Proteome profiles of human prostate cancer orthografts from hormone-naive and castration-resistant cell line pairs grown in nude mice (1 to 106 of 1283)

Three human prostate cancer cell line pairs were grown as orthotopic tumours in the prostate of male nude mice. Each pair has a hormone-naive parent (CWR22, LNCaP, VCaP) and a castration-resistant derivative that still expresses the androgen receptor (22RV1, LNCaP-AI, VCaP-CR). The naive lines model primary, lymph node and bone metastatic disease, and the resistant lines were maintained under androgen deprivation. Only human proteins are profiled here, so the mouse stroma is excluded.

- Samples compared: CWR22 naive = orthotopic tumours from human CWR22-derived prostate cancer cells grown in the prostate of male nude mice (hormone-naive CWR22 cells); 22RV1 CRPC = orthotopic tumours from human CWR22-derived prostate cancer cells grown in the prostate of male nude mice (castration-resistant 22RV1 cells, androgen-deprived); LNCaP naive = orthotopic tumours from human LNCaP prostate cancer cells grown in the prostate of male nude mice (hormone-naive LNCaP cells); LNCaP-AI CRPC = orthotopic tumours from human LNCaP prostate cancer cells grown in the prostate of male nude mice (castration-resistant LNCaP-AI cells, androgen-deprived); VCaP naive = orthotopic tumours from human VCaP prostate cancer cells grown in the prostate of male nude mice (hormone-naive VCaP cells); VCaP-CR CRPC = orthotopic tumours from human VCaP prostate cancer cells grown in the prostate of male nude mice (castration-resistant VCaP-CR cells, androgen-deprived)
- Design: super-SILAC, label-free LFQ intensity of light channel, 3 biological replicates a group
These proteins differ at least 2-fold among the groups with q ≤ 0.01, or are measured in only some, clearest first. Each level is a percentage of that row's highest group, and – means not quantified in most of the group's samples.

Methylcrotonoyl-CoA carboxylase beta chain, mitochondrial (MCCC2): CWR22 naive = 100, 22RV1 CRPC = 16, LNCaP naive = <1, LNCaP-AI CRPC = <1, VCaP naive = <1, VCaP-CR CRPC = <1; Protein-glutamine gamma-glutamyltransferase 2 (TGM2): CWR22 naive = 8, 22RV1 CRPC = <1, LNCaP naive = –, LNCaP-AI CRPC = <1, VCaP naive = 27, VCaP-CR CRPC = 100; Melanoma-associated antigen 4 (MAGEA4): CWR22 naive = 100, 22RV1 CRPC = 87, LNCaP naive = –, LNCaP-AI CRPC = <1, VCaP naive = <1, VCaP-CR CRPC = <1; Ribosomal protein eL22-like (RPL22L1): CWR22 naive = 18, 22RV1 CRPC = 19, LNCaP naive = 67, LNCaP-AI CRPC = 100, VCaP naive = –, VCaP-CR CRPC = <1; Leukocyte elastase inhibitor (SERPINB1): CWR22 naive = 87, 22RV1 CRPC = 100, LNCaP naive = <1, LNCaP-AI CRPC = <1, VCaP naive = <1, VCaP-CR CRPC = <1; Acetyl-coenzyme A synthetase 2-like, mitochondrial (ACSS1): CWR22 naive = 1, 22RV1 CRPC = 2, LNCaP naive = <1, LNCaP-AI CRPC = <1, VCaP naive = 66, VCaP-CR CRPC = 100; Heat shock protein beta-1 (HSPB1): CWR22 naive = 57, 22RV1 CRPC = 56, LNCaP naive = 100, LNCaP-AI CRPC = 77, VCaP naive = <1, VCaP-CR CRPC = 1; Long-chain-fatty-acid--CoA ligase 5 (ACSL5): CWR22 naive = <1, 22RV1 CRPC = 3, LNCaP naive = 1, LNCaP-AI CRPC = 2, VCaP naive = 100, VCaP-CR CRPC = 47; Scinderin (SCIN): CWR22 naive = 100, 22RV1 CRPC = 1, LNCaP naive = –, LNCaP-AI CRPC = <1, VCaP naive = 17, VCaP-CR CRPC = 45; Galectin-3-binding protein (LGALS3BP): CWR22 naive = 1, 22RV1 CRPC = 3, LNCaP naive = 23, LNCaP-AI CRPC = 8, VCaP naive = 89, VCaP-CR CRPC = 100.
Neurosecretory protein VGF (VGF): CWR22 naive = 100, 22RV1 CRPC = <1, LNCaP naive = <1, LNCaP-AI CRPC = <1, VCaP naive = <1, VCaP-CR CRPC = <1; Fatty acid-binding protein 5 (FABP5): CWR22 naive = 52, 22RV1 CRPC = 100, LNCaP naive = 2, LNCaP-AI CRPC = <1, VCaP naive = 14, VCaP-CR CRPC = 29; Carnitine O-acetyltransferase (CRAT): CWR22 naive = 100, 22RV1 CRPC = 54, LNCaP naive = 29, LNCaP-AI CRPC = 2, VCaP naive = 42, VCaP-CR CRPC = 40; Protein DOP1B (DOP1B): CWR22 naive = 1, 22RV1 CRPC = <1, LNCaP naive = 9, LNCaP-AI CRPC = 9, VCaP naive = 89, VCaP-CR CRPC = 100; Methylcrotonoyl-CoA carboxylase subunit alpha, mitochondrial (MCCC1): CWR22 naive = 100, 22RV1 CRPC = 88, LNCaP naive = 4, LNCaP-AI CRPC = 2, VCaP naive = 15, VCaP-CR CRPC = 28; NAD(P)H dehydrogenase [quinone] 1 (NQO1): CWR22 naive = 47, 22RV1 CRPC = 10, LNCaP naive = 60, LNCaP-AI CRPC = 100, VCaP naive = 3, VCaP-CR CRPC = 3; Aldehyde dehydrogenase 1A1 (ALDH1A1): CWR22 naive = 10, 22RV1 CRPC = 3, LNCaP naive = 6, LNCaP-AI CRPC = 2, VCaP naive = 100, VCaP-CR CRPC = 12; Zinc finger protein 615 (ZNF615): CWR22 naive = 2, 22RV1 CRPC = <1, LNCaP naive = <1, LNCaP-AI CRPC = 1, VCaP naive = 100, VCaP-CR CRPC = 65; Spectrin beta chain, non-erythrocytic 1 (SPTBN1): CWR22 naive = 35, 22RV1 CRPC = 27, LNCaP naive = 3, LNCaP-AI CRPC = 2, VCaP naive = 68, VCaP-CR CRPC = 100; Melanoma-associated antigen 10 (MAGEA10): CWR22 naive = 2, 22RV1 CRPC = <1, LNCaP naive = 100, LNCaP-AI CRPC = 1, VCaP naive = 3, VCaP-CR CRPC = 2.
NAD(+) hydrolase SARM1 (SARM1): CWR22 naive = 94, 22RV1 CRPC = 15, LNCaP naive = 2, LNCaP-AI CRPC = 2, VCaP naive = 100, VCaP-CR CRPC = 93; 26S proteasome non-ATPase regulatory subunit 5 (PSMD5): CWR22 naive = 69, 22RV1 CRPC = 100, LNCaP naive = 23, LNCaP-AI CRPC = 1, VCaP naive = 50, VCaP-CR CRPC = 27; Acyl-coenzyme A thioesterase 9, mitochondrial (ACOT9): CWR22 naive = 3, 22RV1 CRPC = 2, LNCaP naive = 100, LNCaP-AI CRPC = 49, VCaP naive = 100, VCaP-CR CRPC = 81; Dipeptidyl peptidase 4 (DPP4): CWR22 naive = 9, 22RV1 CRPC = 4, LNCaP naive = –, LNCaP-AI CRPC = 2, VCaP naive = 100, VCaP-CR CRPC = <1; Xaa-Arg dipeptidase (PM20D2): CWR22 naive = 21, 22RV1 CRPC = 16, LNCaP naive = 5, LNCaP-AI CRPC = 3, VCaP naive = 100, VCaP-CR CRPC = 62; Anterior gradient protein 2 homolog (AGR2): CWR22 naive = 5, 22RV1 CRPC = 3, LNCaP naive = 22, LNCaP-AI CRPC = 2, VCaP naive = 100, VCaP-CR CRPC = 51; Phosphoglycerate mutase 2 (PGAM2): CWR22 naive = 47, 22RV1 CRPC = 100, LNCaP naive = –, LNCaP-AI CRPC = <1, VCaP naive = –, VCaP-CR CRPC = –; Glutamate carboxypeptidase 2 (FOLH1/FOLH1B): CWR22 naive = 19, 22RV1 CRPC = 57, LNCaP naive = 100, LNCaP-AI CRPC = 75, VCaP naive = 4, VCaP-CR CRPC = 6; Arginase-2, mitochondrial (ARG2): CWR22 naive = 16, 22RV1 CRPC = 4, LNCaP naive = 100, LNCaP-AI CRPC = 78, VCaP naive = 1, VCaP-CR CRPC = 4; Serine/threonine-protein kinase D1 (PRKD1): CWR22 naive = 3, 22RV1 CRPC = 2, LNCaP naive = 100, LNCaP-AI CRPC = 90, VCaP naive = 12, VCaP-CR CRPC = 13.
Double-strand break repair protein MRE11 (MRE11): CWR22 naive = 5, 22RV1 CRPC = 4, LNCaP naive = 18, LNCaP-AI CRPC = 25, VCaP naive = 98, VCaP-CR CRPC = 100; Coxsackievirus and adenovirus receptor (CXADR): CWR22 naive = 22, 22RV1 CRPC = 16, LNCaP naive = –, LNCaP-AI CRPC = 2, VCaP naive = 100, VCaP-CR CRPC = 40; Heterochromatin protein 1-binding protein 3 (HP1BP3): CWR22 naive = 43, 22RV1 CRPC = 49, LNCaP naive = 3, LNCaP-AI CRPC = 2, VCaP naive = 86, VCaP-CR CRPC = 100; ATP-dependent (S)-NAD(P)H-hydrate dehydratase (NAXD): CWR22 naive = 7, 22RV1 CRPC = 5, LNCaP naive = 7, LNCaP-AI CRPC = 5, VCaP naive = 59, VCaP-CR CRPC = 100; Ras GTPase-activating-like protein IQGAP2 (IQGAP2): CWR22 naive = 10, 22RV1 CRPC = 4, LNCaP naive = 53, LNCaP-AI CRPC = 12, VCaP naive = 100, VCaP-CR CRPC = 30; Tumor necrosis factor receptor superfamily member 10B (TNFRSF10B): CWR22 naive = 100, 22RV1 CRPC = 21, LNCaP naive = 59, LNCaP-AI CRPC = 33, VCaP naive = 6, VCaP-CR CRPC = 4; Neprilysin (MME): CWR22 naive = 23, 22RV1 CRPC = 11, LNCaP naive = 84, LNCaP-AI CRPC = 100, VCaP naive = 7, VCaP-CR CRPC = 5; Plastin-2 (LCP1): CWR22 naive = 4, 22RV1 CRPC = 4, LNCaP naive = 100, LNCaP-AI CRPC = 17, VCaP naive = 35, VCaP-CR CRPC = 91; Rho GDP-dissociation inhibitor 2 (ARHGDIB): CWR22 naive = –, 22RV1 CRPC = 1, LNCaP naive = –, LNCaP-AI CRPC = 2, VCaP naive = 100, VCaP-CR CRPC = 67; Sideroflexin-3 (SFXN3): CWR22 naive = 100, 22RV1 CRPC = 36, LNCaP naive = 67, LNCaP-AI CRPC = 42, VCaP naive = 2, VCaP-CR CRPC = 3.
Cysteine-rich protein 2 (CRIP2): CWR22 naive = 45, 22RV1 CRPC = 100, LNCaP naive = 10, LNCaP-AI CRPC = 47, VCaP naive = 2, VCaP-CR CRPC = 4; Heat shock 70 kDa protein 4L (HSPA4L): CWR22 naive = 80, 22RV1 CRPC = 80, LNCaP naive = 55, LNCaP-AI CRPC = 100, VCaP naive = –, VCaP-CR CRPC = 4; Acyl-CoA 6-desaturase (FADS2): CWR22 naive = 15, 22RV1 CRPC = 12, LNCaP naive = 100, LNCaP-AI CRPC = 73, VCaP naive = 9, VCaP-CR CRPC = 2; NADP-dependent malic enzyme (ME1): CWR22 naive = 10, 22RV1 CRPC = 10, LNCaP naive = 49, LNCaP-AI CRPC = 100, VCaP naive = 6, VCaP-CR CRPC = 4; Endonuclease domain-containing 1 protein (ENDOD1): CWR22 naive = 9, 22RV1 CRPC = 9, LNCaP naive = 100, LNCaP-AI CRPC = 51, VCaP naive = 45, VCaP-CR CRPC = 5; Peroxisomal 2,4-dienoyl-CoA reductase [(3E)-enoyl-CoA-producing] (DECR2): CWR22 naive = 100, 22RV1 CRPC = 63, LNCaP naive = 28, LNCaP-AI CRPC = 18, VCaP naive = 6, VCaP-CR CRPC = 6; N-acetylgalactosaminyltransferase 7 (GALNT7): CWR22 naive = 4, 22RV1 CRPC = –, LNCaP naive = 75, LNCaP-AI CRPC = –, VCaP naive = 100, VCaP-CR CRPC = 25; Very long-chain specific acyl-CoA dehydrogenase, mitochondrial (ACADVL): CWR22 naive = 68, 22RV1 CRPC = 50, LNCaP naive = 48, LNCaP-AI CRPC = 100, VCaP naive = 8, VCaP-CR CRPC = 6; Arylsulfatase A (ARSA): CWR22 naive = 21, 22RV1 CRPC = 15, LNCaP naive = 10, LNCaP-AI CRPC = 100, VCaP naive = –, VCaP-CR CRPC = 2; Epidermal growth factor receptor (EGFR): CWR22 naive = 10, 22RV1 CRPC = 100, LNCaP naive = 11, LNCaP-AI CRPC = 26, VCaP naive = 11, VCaP-CR CRPC = 5.
Transgelin-2 (TAGLN2): CWR22 naive = 89, 22RV1 CRPC = 100, LNCaP naive = 39, LNCaP-AI CRPC = 23, VCaP naive = 4, VCaP-CR CRPC = 4; Pyrroline-5-carboxylate reductase 3 (PYCR3): CWR22 naive = –, 22RV1 CRPC = –, LNCaP naive = –, LNCaP-AI CRPC = 100, VCaP naive = <1, VCaP-CR CRPC = –; G antigen 12F (GAGE12F/GAGE12I/GAGE12G/…): CWR22 naive = –, 22RV1 CRPC = <1, LNCaP naive = –, LNCaP-AI CRPC = 100, VCaP naive = –, VCaP-CR CRPC = –; Clusterin (CLU): CWR22 naive = 100, 22RV1 CRPC = 39, LNCaP naive = –, LNCaP-AI CRPC = 2, VCaP naive = 1, VCaP-CR CRPC = –; Glutathione S-transferase theta-2B (GSTT2B/GSTT2): CWR22 naive = 3, 22RV1 CRPC = 3, LNCaP naive = 42, LNCaP-AI CRPC = 87, VCaP naive = 100, VCaP-CR CRPC = 64; Annexin A3 (ANXA3): CWR22 naive = 9, 22RV1 CRPC = 6, LNCaP naive = 1, LNCaP-AI CRPC = 4, VCaP naive = 25, VCaP-CR CRPC = 100; Dehydrogenase/reductase SDR family member 7 (DHRS7): CWR22 naive = 14, 22RV1 CRPC = 8, LNCaP naive = 100, LNCaP-AI CRPC = 74, VCaP naive = 31, VCaP-CR CRPC = 25; Epoxide hydrolase 1 (EPHX1): CWR22 naive = 6, 22RV1 CRPC = 22, LNCaP naive = 18, LNCaP-AI CRPC = 100, VCaP naive = 13, VCaP-CR CRPC = 6; AT-rich interactive domain-containing protein 1A (ARID1A): CWR22 naive = 5, 22RV1 CRPC = 5, LNCaP naive = 20, LNCaP-AI CRPC = 31, VCaP naive = 100, VCaP-CR CRPC = 74; 5'-nucleotidase domain-containing protein 3 (NT5DC3): CWR22 naive = 100, 22RV1 CRPC = 5, LNCaP naive = –, LNCaP-AI CRPC = 1, VCaP naive = –, VCaP-CR CRPC = –.
Mitochondrial import receptor subunit TOM20 homolog (TOMM20): CWR22 naive = 64, 22RV1 CRPC = 100, LNCaP naive = 5, LNCaP-AI CRPC = 86, VCaP naive = 3, VCaP-CR CRPC = 2; Aldehyde dehydrogenase, mitochondrial (ALDH2): CWR22 naive = 13, 22RV1 CRPC = 4, LNCaP naive = 43, LNCaP-AI CRPC = 100, VCaP naive = 21, VCaP-CR CRPC = 55; Peptidyl-prolyl cis-trans isomerase FKBP11 (FKBP11): CWR22 naive = –, 22RV1 CRPC = 2, LNCaP naive = 32, LNCaP-AI CRPC = –, VCaP naive = 35, VCaP-CR CRPC = 100; Microtubule-associated protein 1B (MAP1B): CWR22 naive = 100, 22RV1 CRPC = 41, LNCaP naive = 39, LNCaP-AI CRPC = 42, VCaP naive = 6, VCaP-CR CRPC = 11; Catalase (CAT): CWR22 naive = 45, 22RV1 CRPC = 48, LNCaP naive = 68, LNCaP-AI CRPC = 100, VCaP naive = 14, VCaP-CR CRPC = 9; Histamine N-methyltransferase (HNMT): CWR22 naive = 9, 22RV1 CRPC = 3, LNCaP naive = –, LNCaP-AI CRPC = 1, VCaP naive = 100, VCaP-CR CRPC = 90; Insulin-like growth factor 2 mRNA-binding protein 3 (IGF2BP3): CWR22 naive = 62, 22RV1 CRPC = 100, LNCaP naive = 7, LNCaP-AI CRPC = 5, VCaP naive = –, VCaP-CR CRPC = –; Transcription elongation factor A protein 3 (TCEA3): CWR22 naive = 31, 22RV1 CRPC = 24, LNCaP naive = 14, LNCaP-AI CRPC = 2, VCaP naive = 100, VCaP-CR CRPC = 42; Succinate-semialdehyde dehydrogenase, mitochondrial (ALDH5A1): CWR22 naive = 67, 22RV1 CRPC = 100, LNCaP naive = 8, LNCaP-AI CRPC = 8, VCaP naive = 66, VCaP-CR CRPC = 88; Solute carrier family 12 member 2 (SLC12A2): CWR22 naive = 100, 22RV1 CRPC = 5, LNCaP naive = 15, LNCaP-AI CRPC = 14, VCaP naive = 20, VCaP-CR CRPC = 11.
Tumor necrosis factor receptor superfamily member 6 (FAS): CWR22 naive = 7, 22RV1 CRPC = 3, LNCaP naive = 11, LNCaP-AI CRPC = 13, VCaP naive = 96, VCaP-CR CRPC = 100; Peptidyl-prolyl cis-trans isomerase FKBP5 (FKBP5): CWR22 naive = 100, 22RV1 CRPC = 15, LNCaP naive = 16, LNCaP-AI CRPC = 6, VCaP naive = 39, VCaP-CR CRPC = 24; Nibrin (NBN): CWR22 naive = 2, 22RV1 CRPC = 7, LNCaP naive = 7, LNCaP-AI CRPC = 13, VCaP naive = 24, VCaP-CR CRPC = 100; DNA repair protein RAD50 (RAD50): CWR22 naive = 7, 22RV1 CRPC = 9, LNCaP naive = 16, LNCaP-AI CRPC = 32, VCaP naive = 100, VCaP-CR CRPC = 70; Membrane-bound glycerophospholipid O-acyltransferase 2 (MBOAT2): CWR22 naive = 17, 22RV1 CRPC = 3, LNCaP naive = 37, LNCaP-AI CRPC = 45, VCaP naive = 100, VCaP-CR CRPC = 10; Growth/differentiation factor 15 (GDF15): CWR22 naive = 5, 22RV1 CRPC = 4, LNCaP naive = 100, LNCaP-AI CRPC = 18, VCaP naive = 4, VCaP-CR CRPC = 4; Isoaspartyl peptidase/L-asparaginase (ASRGL1): CWR22 naive = 100, 22RV1 CRPC = 6, LNCaP naive = –, LNCaP-AI CRPC = 4, VCaP naive = 66, VCaP-CR CRPC = 23; Na(+)/H(+) exchange regulatory cofactor NHE-RF1 (NHERF1): CWR22 naive = 8, 22RV1 CRPC = 7, LNCaP naive = 54, LNCaP-AI CRPC = 100, VCaP naive = 17, VCaP-CR CRPC = 16; Schlafen family member 5 (SLFN5): CWR22 naive = 2, 22RV1 CRPC = 13, LNCaP naive = 23, LNCaP-AI CRPC = 100, VCaP naive = 25, VCaP-CR CRPC = 45; Apolipoprotein D (APOD): CWR22 naive = 9, 22RV1 CRPC = 8, LNCaP naive = 16, LNCaP-AI CRPC = 7, VCaP naive = 68, VCaP-CR CRPC = 100.
Galectin-1 (LGALS1): CWR22 naive = 100, 22RV1 CRPC = 31, LNCaP naive = –, LNCaP-AI CRPC = 2, VCaP naive = –, VCaP-CR CRPC = –; Receptor-type tyrosine-protein phosphatase eta (PTPRJ): CWR22 naive = 24, 22RV1 CRPC = 11, LNCaP naive = 20, LNCaP-AI CRPC = 6, VCaP naive = 59, VCaP-CR CRPC = 100; Glycine N-acyltransferase-like protein 1 (GLYATL1): CWR22 naive = 27, 22RV1 CRPC = 24, LNCaP naive = 65, LNCaP-AI CRPC = 100, VCaP naive = 4, VCaP-CR CRPC = 7; Rho guanine nucleotide exchange factor 7 (ARHGEF7): CWR22 naive = 25, 22RV1 CRPC = 21, LNCaP naive = 5, LNCaP-AI CRPC = 8, VCaP naive = 61, VCaP-CR CRPC = 100; Myosin-14 (MYH14): CWR22 naive = 60, 22RV1 CRPC = 100, LNCaP naive = 5, LNCaP-AI CRPC = 15, VCaP naive = 20, VCaP-CR CRPC = 26; Ribosomal protein S6 kinase alpha-4 (RPS6KA4): CWR22 naive = –, 22RV1 CRPC = 3, LNCaP naive = 5, LNCaP-AI CRPC = 8, VCaP naive = 92, VCaP-CR CRPC = 100; Calpain-2 catalytic subunit (CAPN2): CWR22 naive = 7, 22RV1 CRPC = 16, LNCaP naive = 13, LNCaP-AI CRPC = 14, VCaP naive = 85, VCaP-CR CRPC = 100; Arylamine N-acetyltransferase 1 (NAT1): CWR22 naive = 100, 22RV1 CRPC = 15, LNCaP naive = 37, LNCaP-AI CRPC = 18, VCaP naive = –, VCaP-CR CRPC = 2; ATP-binding cassette sub-family C member 4 (ABCC4): CWR22 naive = –, 22RV1 CRPC = 1, LNCaP naive = 12, LNCaP-AI CRPC = 13, VCaP naive = 100, VCaP-CR CRPC = 21; Sulfide:quinone oxidoreductase, mitochondrial (SQOR): CWR22 naive = 9, 22RV1 CRPC = 8, LNCaP naive = 38, LNCaP-AI CRPC = 100, VCaP naive = 24, VCaP-CR CRPC = 18.
Costars family protein ABRACL (ABRACL): CWR22 naive = 100, 22RV1 CRPC = 13, LNCaP naive = 1, LNCaP-AI CRPC = 2, VCaP naive = 2, VCaP-CR CRPC = 4; Basal cell adhesion molecule (BCAM): CWR22 naive = 10, 22RV1 CRPC = 12, LNCaP naive = 9, LNCaP-AI CRPC = 5, VCaP naive = 70, VCaP-CR CRPC = 100; Long-chain specific acyl-CoA dehydrogenase, mitochondrial (ACADL): CWR22 naive = 100, 22RV1 CRPC = –, LNCaP naive = 25, LNCaP-AI CRPC = 8, VCaP naive = 3, VCaP-CR CRPC = 1; PDZ and LIM domain protein 1 (PDLIM1): CWR22 naive = 23, 22RV1 CRPC = 35, LNCaP naive = 17, LNCaP-AI CRPC = 100, VCaP naive = 8, VCaP-CR CRPC = 5; Fatty acid CoA ligase Acsl3 (ACSL3): CWR22 naive = 100, 22RV1 CRPC = 5, LNCaP naive = 51, LNCaP-AI CRPC = 7, VCaP naive = 56, VCaP-CR CRPC = 21; A-kinase anchor protein 12 (AKAP12): CWR22 naive = 98, 22RV1 CRPC = 5, LNCaP naive = –, LNCaP-AI CRPC = –, VCaP naive = 4, VCaP-CR CRPC = 100; Cyclic GMP-AMP phosphodiesterase SMPDL3A (SMPDL3A): CWR22 naive = 36, 22RV1 CRPC = 100, LNCaP naive = 7, LNCaP-AI CRPC = 4, VCaP naive = 12, VCaP-CR CRPC = 17; ATP-dependent 6-phosphofructokinase, platelet type (PFKP): CWR22 naive = 9, 22RV1 CRPC = 23, LNCaP naive = 78, LNCaP-AI CRPC = 70, VCaP naive = 100, VCaP-CR CRPC = 86; Zinc finger protein 761 (ZNF761): CWR22 naive = –, 22RV1 CRPC = 2, LNCaP naive = –, LNCaP-AI CRPC = –, VCaP naive = 100, VCaP-CR CRPC = 21; Utrophin (UTRN): CWR22 naive = 15, 22RV1 CRPC = 12, LNCaP naive = 67, LNCaP-AI CRPC = 66, VCaP naive = 100, VCaP-CR CRPC = 70.
Ubiquitin-like protein ISG15 (ISG15): CWR22 naive = 100, 22RV1 CRPC = 59, LNCaP naive = 47, LNCaP-AI CRPC = 8, VCaP naive = 10, VCaP-CR CRPC = 9; Sialate O-acetylesterase (SIAE): CWR22 naive = 4, 22RV1 CRPC = 18, LNCaP naive = 74, LNCaP-AI CRPC = 100, VCaP naive = 5, VCaP-CR CRPC = 4; Alpha-N-acetylglucosaminidase (NAGLU): CWR22 naive = 20, 22RV1 CRPC = 18, LNCaP naive = 93, LNCaP-AI CRPC = 100, VCaP naive = 7, VCaP-CR CRPC = 12; Stress-induced-phosphoprotein 1 (STIP1): CWR22 naive = 11, 22RV1 CRPC = 17, LNCaP naive = 29, LNCaP-AI CRPC = 21, VCaP naive = 100, VCaP-CR CRPC = 95; Receptor expression-enhancing protein 6 (REEP6): CWR22 naive = 5, 22RV1 CRPC = 9, LNCaP naive = 47, LNCaP-AI CRPC = 100, VCaP naive = 12, VCaP-CR CRPC = 17; Chaperone Ric-8A (RIC8A): CWR22 naive = 54, 22RV1 CRPC = 100, LNCaP naive = 22, LNCaP-AI CRPC = 4, VCaP naive = 54, VCaP-CR CRPC = 52.

Much of the variation follows cell-line origin rather than castration status, so the pairs are best compared within themselves. Glutamate carboxypeptidase 2 (FOLH1, also called PSMA) is highest in the LNCaP-derived tumours and low in the VCaP pair, and the cancer-testis antigen MAGEA4 is confined to the CWR22 and 22RV1 tumours. Fatty acid and acetate activating enzymes ACSS1 and ACSL5, together with AGR2, peak in the VCaP-derived tumours.